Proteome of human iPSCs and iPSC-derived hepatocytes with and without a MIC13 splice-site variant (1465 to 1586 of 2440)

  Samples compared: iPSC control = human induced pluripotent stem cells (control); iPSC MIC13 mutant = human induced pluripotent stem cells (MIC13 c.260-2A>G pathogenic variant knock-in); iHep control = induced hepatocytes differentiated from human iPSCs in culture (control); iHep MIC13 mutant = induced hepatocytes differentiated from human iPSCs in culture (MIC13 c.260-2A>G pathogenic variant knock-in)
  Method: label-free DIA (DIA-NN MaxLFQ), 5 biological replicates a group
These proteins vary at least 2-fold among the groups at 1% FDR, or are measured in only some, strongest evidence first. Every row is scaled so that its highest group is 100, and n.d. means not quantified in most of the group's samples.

A-kinase anchor protein 9 (AKAP9): iPSC control = 48, iPSC MIC13 mutant = 47, iHep control = 93, iHep MIC13 mutant = 100; Programmed cell death protein 4 (PDCD4): iPSC control = 29, iPSC MIC13 mutant = 52, iHep control = 64, iHep MIC13 mutant = 100; Induced myeloid leukemia cell differentiation protein Mcl-1 (MCL1): iPSC control = 100, iPSC MIC13 mutant = 89, iHep control = 28, iHep MIC13 mutant = n.d.; Lysine-specific histone demethylase 1A (KDM1A): iPSC control = 93, iPSC MIC13 mutant = 100, iHep control = 44, iHep MIC13 mutant = 52; Zinc transporter 7 (SLC30A7): iPSC control = 51, iPSC MIC13 mutant = 43, iHep control = 100, iHep MIC13 mutant = 98; High mobility group protein B2 (HMGB2): iPSC control = 66, iPSC MIC13 mutant = 100, iHep control = 41, iHep MIC13 mutant = 49; Actin-related protein 2/3 complex subunit 5 (ARPC5): iPSC control = 48, iPSC MIC13 mutant = 52, iHep control = 100, iHep MIC13 mutant = 95; ATP synthase peripheral stalk subunit F6, mitochondrial (ATP5PF): iPSC control = 55, iPSC MIC13 mutant = 43, iHep control = 99, iHep MIC13 mutant = 100; Signal-induced proliferation-associated 1-like protein 1 (SIPA1L1): iPSC control = 42, iPSC MIC13 mutant = 42, iHep control = 100, iHep MIC13 mutant = 85; Magnesium transporter MRS2 homolog, mitochondrial (MRS2): iPSC control = 100, iPSC MIC13 mutant = 50, iHep control = 49, iHep MIC13 mutant = 43; 1-phosphatidylinositol 4,5-bisphosphate phosphodiesterase gamma-1 (PLCG1): iPSC control = 83, iPSC MIC13 mutant = 100, iHep control = 41, iHep MIC13 mutant = 48; Coiled-coil domain-containing protein 8 (CCDC8): iPSC control = 100, iPSC MIC13 mutant = 81, iHep control = 39, iHep MIC13 mutant = 47; BAR/IMD domain-containing adapter protein 2-like 1 (BAIAP2L1): iPSC control = 54, iPSC MIC13 mutant = 48, iHep control = 100, iHep MIC13 mutant = 84; Microtubule-associated protein 2 (MAP2): iPSC control = n.d., iPSC MIC13 mutant = 100, iHep control = n.d., iHep MIC13 mutant = 21; Transcobalamin-2 (TCN2): iPSC control = 100, iPSC MIC13 mutant = 80, iHep control = 27, iHep MIC13 mutant = 38; Syntaxin-7 (STX7): iPSC control = 36, iPSC MIC13 mutant = 33, iHep control = 100, iHep MIC13 mutant = 88; Ethanolamine-phosphate cytidylyltransferase (PCYT2): iPSC control = 42, iPSC MIC13 mutant = 57, iHep control = 100, iHep MIC13 mutant = 97; RuvB-like 1 (RUVBL1): iPSC control = 92, iPSC MIC13 mutant = 100, iHep control = 37, iHep MIC13 mutant = 38; Solute carrier family 2, facilitated glucose transporter member 1 (SLC2A1): iPSC control = 100, iPSC MIC13 mutant = 94, iHep control = 41, iHep MIC13 mutant = 55; Large ribosomal subunit protein uL29 (RPL35): iPSC control = 100, iPSC MIC13 mutant = 100, iHep control = 43, iHep MIC13 mutant = 46.
Small ribosomal subunit protein eS12 (RPS12): iPSC control = 100, iPSC MIC13 mutant = 100, iHep control = 47, iHep MIC13 mutant = 53; Amine oxidase [flavin-containing] A (MAOA): iPSC control = 44, iPSC MIC13 mutant = n.d., iHep control = 100, iHep MIC13 mutant = 61; Tyrosine-protein kinase Yes (YES1): iPSC control = 56, iPSC MIC13 mutant = 49, iHep control = 78, iHep MIC13 mutant = 100; WW domain-containing oxidoreductase (WWOX): iPSC control = 43, iPSC MIC13 mutant = 47, iHep control = 100, iHep MIC13 mutant = 97; Prolyl 3-hydroxylase 3 (P3H3): iPSC control = 45, iPSC MIC13 mutant = 51, iHep control = 71, iHep MIC13 mutant = 100; Large neutral amino acids transporter small subunit 1 (SLC7A5): iPSC control = 81, iPSC MIC13 mutant = 30, iHep control = 78, iHep MIC13 mutant = 100; Long-chain fatty acid transport protein 3 (SLC27A3): iPSC control = 49, iPSC MIC13 mutant = 49, iHep control = 100, iHep MIC13 mutant = 99; Lysophospholipase-like protein 1 (LYPLAL1): iPSC control = 44, iPSC MIC13 mutant = 46, iHep control = 92, iHep MIC13 mutant = 100; Aldehyde dehydrogenase family 3 member A2 (ALDH3A2): iPSC control = 58, iPSC MIC13 mutant = 46, iHep control = 83, iHep MIC13 mutant = 100; Bis(monoacylglycero)phosphate synthase CLN5 (CLN5): iPSC control = 47, iPSC MIC13 mutant = 46, iHep control = 100, iHep MIC13 mutant = 88; Diablo IAP-binding mitochondrial protein (DIABLO): iPSC control = 54, iPSC MIC13 mutant = 38, iHep control = 100, iHep MIC13 mutant = 94; Eukaryotic translation elongation factor 1 epsilon-1 (EEF1E1): iPSC control = 100, iPSC MIC13 mutant = 99, iHep control = 42, iHep MIC13 mutant = 43; Methionine synthase (MTR): iPSC control = 73, iPSC MIC13 mutant = 100, iHep control = n.d., iHep MIC13 mutant = 26; WD repeat-containing protein 70 (WDR70): iPSC control = 81, iPSC MIC13 mutant = 100, iHep control = 44, iHep MIC13 mutant = 42; Oxygen-dependent coproporphyrinogen-III oxidase, mitochondrial (CPOX): iPSC control = 56, iPSC MIC13 mutant = 46, iHep control = 99, iHep MIC13 mutant = 100; Na(+)/H(+) exchange regulatory cofactor NHE-RF1 (NHERF1): iPSC control = 53, iPSC MIC13 mutant = 49, iHep control = 100, iHep MIC13 mutant = 98; ADP-ribosylation factor-like protein 2 (ARL2): iPSC control = 81, iPSC MIC13 mutant = 100, iHep control = 46, iHep MIC13 mutant = 49; E3 ubiquitin-protein ligase CBL (CBL): iPSC control = 74, iPSC MIC13 mutant = 100, iHep control = 37, iHep MIC13 mutant = 39; UPF0711 protein C18orf21 (C18orf21): iPSC control = 94, iPSC MIC13 mutant = 100, iHep control = 31, iHep MIC13 mutant = n.d.; Putative phospholipase B-like 2 (PLBD2): iPSC control = 37, iPSC MIC13 mutant = 51, iHep control = 100, iHep MIC13 mutant = 96.
Isocitrate dehydrogenase [NADP] cytoplasmic (IDH1): iPSC control = 43, iPSC MIC13 mutant = 55, iHep control = 96, iHep MIC13 mutant = 100; Heat shock-related 70 kDa protein 2 (HSPA2): iPSC control = 97, iPSC MIC13 mutant = 51, iHep control = 100, iHep MIC13 mutant = 46; Adenosine 5'-monophosphoramidase HINT1 (HINT1): iPSC control = 63, iPSC MIC13 mutant = 100, iHep control = 49, iHep MIC13 mutant = 47; NLR family member X1 (NLRX1): iPSC control = 40, iPSC MIC13 mutant = 42, iHep control = 99, iHep MIC13 mutant = 100; Dehydrodolichyl diphosphate synthase complex subunit DHDDS (DHDDS): iPSC control = 100, iPSC MIC13 mutant = 77, iHep control = 43, iHep MIC13 mutant = 41; IQCJ-SCHIP1 readthrough transcript protein (IQCJ-SCHIP1/SCHIP1): iPSC control = n.d., iPSC MIC13 mutant = 22, iHep control = 100, iHep MIC13 mutant = 100; Aladin (AAAS): iPSC control = 100, iPSC MIC13 mutant = 88, iHep control = 48, iHep MIC13 mutant = 48; Protein FAM234A (FAM234A): iPSC control = 44, iPSC MIC13 mutant = 53, iHep control = 81, iHep MIC13 mutant = 100; Argininosuccinate lyase (ASL): iPSC control = 39, iPSC MIC13 mutant = 67, iHep control = 98, iHep MIC13 mutant = 100; Tsukushi (TSKU): iPSC control = 49, iPSC MIC13 mutant = 42, iHep control = 100, iHep MIC13 mutant = 78; Vesicle-associated membrane protein 7 (VAMP7): iPSC control = 70, iPSC MIC13 mutant = 42, iHep control = 100, iHep MIC13 mutant = 96; MICOS complex subunit MIC25 (CHCHD6): iPSC control = 50, iPSC MIC13 mutant = 45, iHep control = 98, iHep MIC13 mutant = 100; Methylcrotonoyl-CoA carboxylase subunit alpha, mitochondrial (MCCC1): iPSC control = 47, iPSC MIC13 mutant = 52, iHep control = 100, iHep MIC13 mutant = 90; Probable arginine--tRNA ligase, mitochondrial (RARS2): iPSC control = 55, iPSC MIC13 mutant = 46, iHep control = 100, iHep MIC13 mutant = 83; CDP-diacylglycerol--inositol 3-phosphatidyltransferase (CDIPT): iPSC control = 55, iPSC MIC13 mutant = 41, iHep control = 100, iHep MIC13 mutant = 98; Small ribosomal subunit protein eS27 (RPS27): iPSC control = 80, iPSC MIC13 mutant = 100, iHep control = 41, iHep MIC13 mutant = 43; Thymidylate kinase (DTYMK): iPSC control = 86, iPSC MIC13 mutant = 100, iHep control = 46, iHep MIC13 mutant = 48; Glycerophosphodiester phosphodiesterase 1 (GDE1): iPSC control = 100, iPSC MIC13 mutant = 82, iHep control = 40, iHep MIC13 mutant = 45; N-alpha-acetyltransferase 10 (NAA10): iPSC control = 66, iPSC MIC13 mutant = 100, iHep control = 43, iHep MIC13 mutant = 38; Polycomb protein EED (EED): iPSC control = 100, iPSC MIC13 mutant = 89, iHep control = n.d., iHep MIC13 mutant = 32.
Protein EFR3 homolog A (EFR3A): iPSC control = 53, iPSC MIC13 mutant = 45, iHep control = 81, iHep MIC13 mutant = 100; Leucine-rich repeat-containing protein 57 (LRRC57): iPSC control = 34, iPSC MIC13 mutant = 52, iHep control = 96, iHep MIC13 mutant = 100; Bridge-like lipid transfer protein family member 3A (BLTP3A): iPSC control = 40, iPSC MIC13 mutant = 43, iHep control = 100, iHep MIC13 mutant = 89; Protein rogdi homolog (ROGDI): iPSC control = n.d., iPSC MIC13 mutant = 24, iHep control = 100, iHep MIC13 mutant = 76; Chromatin assembly factor 1 subunit B (CHAF1B): iPSC control = 71, iPSC MIC13 mutant = 100, iHep control = 26, iHep MIC13 mutant = 44; Alanine--tRNA ligase, cytoplasmic (AARS1): iPSC control = 73, iPSC MIC13 mutant = 100, iHep control = 45, iHep MIC13 mutant = 51; Nuclear ubiquitous casein and cyclin-dependent kinase substrate 1 (NUCKS1): iPSC control = 57, iPSC MIC13 mutant = 100, iHep control = 30, iHep MIC13 mutant = 45; WD repeat-containing protein 3 (WDR3): iPSC control = 100, iPSC MIC13 mutant = 72, iHep control = 41, iHep MIC13 mutant = 33; Thioredoxin domain-containing protein 15 (TXNDC15): iPSC control = 100, iPSC MIC13 mutant = 95, iHep control = 49, iHep MIC13 mutant = 46; RNA-binding protein with multiple splicing 2 (RBPMS2): iPSC control = 100, iPSC MIC13 mutant = 69, iHep control = 47, iHep MIC13 mutant = 46; RNA-binding protein PNO1 (PNO1): iPSC control = 99, iPSC MIC13 mutant = 100, iHep control = 43, iHep MIC13 mutant = 45; PRA1 family protein 3 (ARL6IP5): iPSC control = 41, iPSC MIC13 mutant = 41, iHep control = 84, iHep MIC13 mutant = 100; Ubiquitin conjugation factor E4 A (UBE4A): iPSC control = 51, iPSC MIC13 mutant = 47, iHep control = 91, iHep MIC13 mutant = 100; RELT-like protein 1 (RELL1): iPSC control = 45, iPSC MIC13 mutant = n.d., iHep control = 100, iHep MIC13 mutant = 97; C-terminal-binding protein 2 (CTBP2): iPSC control = 85, iPSC MIC13 mutant = 100, iHep control = 48, iHep MIC13 mutant = 47; General transcription factor IIE subunit 1 (GTF2E1): iPSC control = 89, iPSC MIC13 mutant = 100, iHep control = 44, iHep MIC13 mutant = 45; Mitogen-activated protein kinase 3 (MAPK3): iPSC control = 43, iPSC MIC13 mutant = 52, iHep control = 91, iHep MIC13 mutant = 100; Serine incorporator 5 (SERINC5): iPSC control = 100, iPSC MIC13 mutant = 38, iHep control = 56, iHep MIC13 mutant = 66; GTP-binding protein 1 (GTPBP1): iPSC control = 69, iPSC MIC13 mutant = 100, iHep control = 46, iHep MIC13 mutant = 44; E3 ubiquitin-protein ligase RING2 (RNF2): iPSC control = 100, iPSC MIC13 mutant = 88, iHep control = 46, iHep MIC13 mutant = 51.
Cytochrome c1, heme protein, mitochondrial (CYC1): iPSC control = 56, iPSC MIC13 mutant = 43, iHep control = 100, iHep MIC13 mutant = 90; Ubiquitin carboxyl-terminal hydrolase 19 (USP19): iPSC control = 100, iPSC MIC13 mutant = 98, iHep control = 47, iHep MIC13 mutant = 44; Serine/threonine-protein kinase LMTK2 (LMTK2): iPSC control = 49, iPSC MIC13 mutant = 47, iHep control = 99, iHep MIC13 mutant = 100; Nucleolar protein 16 (NOP16): iPSC control = 100, iPSC MIC13 mutant = 88, iHep control = 34, iHep MIC13 mutant = 38; Histone-lysine N-methyltransferase SETD1A (SETD1A): iPSC control = 100, iPSC MIC13 mutant = 96, iHep control = 41, iHep MIC13 mutant = 51; Testis-expressed protein 264 (TEX264): iPSC control = 42, iPSC MIC13 mutant = 43, iHep control = 99, iHep MIC13 mutant = 100; Ferroptosis suppressor protein 1 (AIFM2): iPSC control = 35, iPSC MIC13 mutant = n.d., iHep control = 100, iHep MIC13 mutant = 100; TBC1 domain family member 1 (TBC1D1): iPSC control = 45, iPSC MIC13 mutant = 100, iHep control = 32, iHep MIC13 mutant = 31; Creatine kinase M-type (CKM): iPSC control = 20, iPSC MIC13 mutant = 13, iHep control = 56, iHep MIC13 mutant = 100; Annexin A11 (ANXA11): iPSC control = 48, iPSC MIC13 mutant = 43, iHep control = 99, iHep MIC13 mutant = 100; Tetratricopeptide repeat protein 7A (TTC7A): iPSC control = 69, iPSC MIC13 mutant = 40, iHep control = 100, iHep MIC13 mutant = 99; Protein XRP2 (RP2): iPSC control = 42, iPSC MIC13 mutant = 43, iHep control = 94, iHep MIC13 mutant = 100; N(G),N(G)-dimethylarginine dimethylaminohydrolase 1 (DDAH1): iPSC control = 99, iPSC MIC13 mutant = 100, iHep control = 45, iHep MIC13 mutant = 74; Zinc finger protein 281 (ZNF281): iPSC control = 99, iPSC MIC13 mutant = 100, iHep control = 45, iHep MIC13 mutant = 45; Prolyl 3-hydroxylase 2 (P3H2): iPSC control = 47, iPSC MIC13 mutant = 45, iHep control = 100, iHep MIC13 mutant = 99; Histone-arginine methyltransferase CARM1 (CARM1): iPSC control = 85, iPSC MIC13 mutant = 100, iHep control = 48, iHep MIC13 mutant = 43; All-trans-retinol 13,14-reductase (RETSAT): iPSC control = 47, iPSC MIC13 mutant = 38, iHep control = 100, iHep MIC13 mutant = 80; Ubiquitin carboxyl-terminal hydrolase 36 (USP36): iPSC control = 100, iPSC MIC13 mutant = 65, iHep control = 38, iHep MIC13 mutant = 46; ATP-binding cassette sub-family C member 5 (ABCC5): iPSC control = 41, iPSC MIC13 mutant = n.d., iHep control = 100, iHep MIC13 mutant = 62; Tyrosine-protein phosphatase non-receptor type 2 (PTPN2): iPSC control = 100, iPSC MIC13 mutant = 93, iHep control = 48, iHep MIC13 mutant = 51.
Lipid droplet-regulating VLDL assembly factor AUP1 (AUP1): iPSC control = 100, iPSC MIC13 mutant = 90, iHep control = 47, iHep MIC13 mutant = 48; GRAM domain-containing protein 4 (GRAMD4): iPSC control = 43, iPSC MIC13 mutant = 43, iHep control = 100, iHep MIC13 mutant = 96; Cytoplasmic dynein 1 light intermediate chain 2 (DYNC1LI2): iPSC control = 34, iPSC MIC13 mutant = 43, iHep control = 100, iHep MIC13 mutant = 83; E3 ubiquitin-protein ligase RNF213 (RNF213): iPSC control = 46, iPSC MIC13 mutant = 49, iHep control = 100, iHep MIC13 mutant = 99; Cell division control protein 42 homolog (CDC42): iPSC control = 47, iPSC MIC13 mutant = 46, iHep control = 92, iHep MIC13 mutant = 100; Heterogeneous nuclear ribonucleoprotein A3 (HNRNPA3): iPSC control = 51, iPSC MIC13 mutant = 40, iHep control = 99, iHep MIC13 mutant = 100; Cholinephosphotransferase 1 (CHPT1): iPSC control = 46, iPSC MIC13 mutant = 38, iHep control = 100, iHep MIC13 mutant = 100; ADP-ribosylation factor-like protein 8A (ARL8A): iPSC control = 41, iPSC MIC13 mutant = 44, iHep control = 100, iHep MIC13 mutant = 85; EKC/KEOPS complex subunit LAGE3 (LAGE3): iPSC control = 79, iPSC MIC13 mutant = 100, iHep control = 43, iHep MIC13 mutant = 35; Protein FAM210B, mitochondrial (FAM210B): iPSC control = 52, iPSC MIC13 mutant = 35, iHep control = 100, iHep MIC13 mutant = 95; Mitochondrial potassium channel ATP-binding subunit (ABCB8): iPSC control = 56, iPSC MIC13 mutant = 42, iHep control = 100, iHep MIC13 mutant = 98; PWWP domain-containing protein 2A (PWWP2A): iPSC control = 74, iPSC MIC13 mutant = 100, iHep control = n.d., iHep MIC13 mutant = 34; Peroxisomal membrane protein PEX14 (PEX14): iPSC control = 50, iPSC MIC13 mutant = 45, iHep control = 100, iHep MIC13 mutant = 96; General transcription and DNA repair factor IIH helicase subunit XPD (ERCC2): iPSC control = 100, iPSC MIC13 mutant = 90, iHep control = 41, iHep MIC13 mutant = 50; DNA mismatch repair protein Mlh1 (MLH1): iPSC control = 76, iPSC MIC13 mutant = 100, iHep control = 44, iHep MIC13 mutant = 43; Solute carrier family 25 member 3 (SLC25A3): iPSC control = 43, iPSC MIC13 mutant = 42, iHep control = 100, iHep MIC13 mutant = 93; Saccharopine dehydrogenase-like oxidoreductase (SCCPDH): iPSC control = 42, iPSC MIC13 mutant = 56, iHep control = 75, iHep MIC13 mutant = 100; Large ribosomal subunit protein eL19 (RPL19): iPSC control = 91, iPSC MIC13 mutant = 100, iHep control = 53, iHep MIC13 mutant = 49; Rho guanine nucleotide exchange factor 10 (ARHGEF10): iPSC control = 100, iPSC MIC13 mutant = 97, iHep control = 48, iHep MIC13 mutant = 43; Leucine-rich repeat-containing protein 40 (LRRC40): iPSC control = 84, iPSC MIC13 mutant = 100, iHep control = 47, iHep MIC13 mutant = 46.
Cip1-interacting zinc finger protein (CIZ1): iPSC control = 96, iPSC MIC13 mutant = 100, iHep control = 47, iHep MIC13 mutant = 44; Cytochrome b-c1 complex subunit 7 (UQCRB): iPSC control = 57, iPSC MIC13 mutant = 46, iHep control = 100, iHep MIC13 mutant = 93.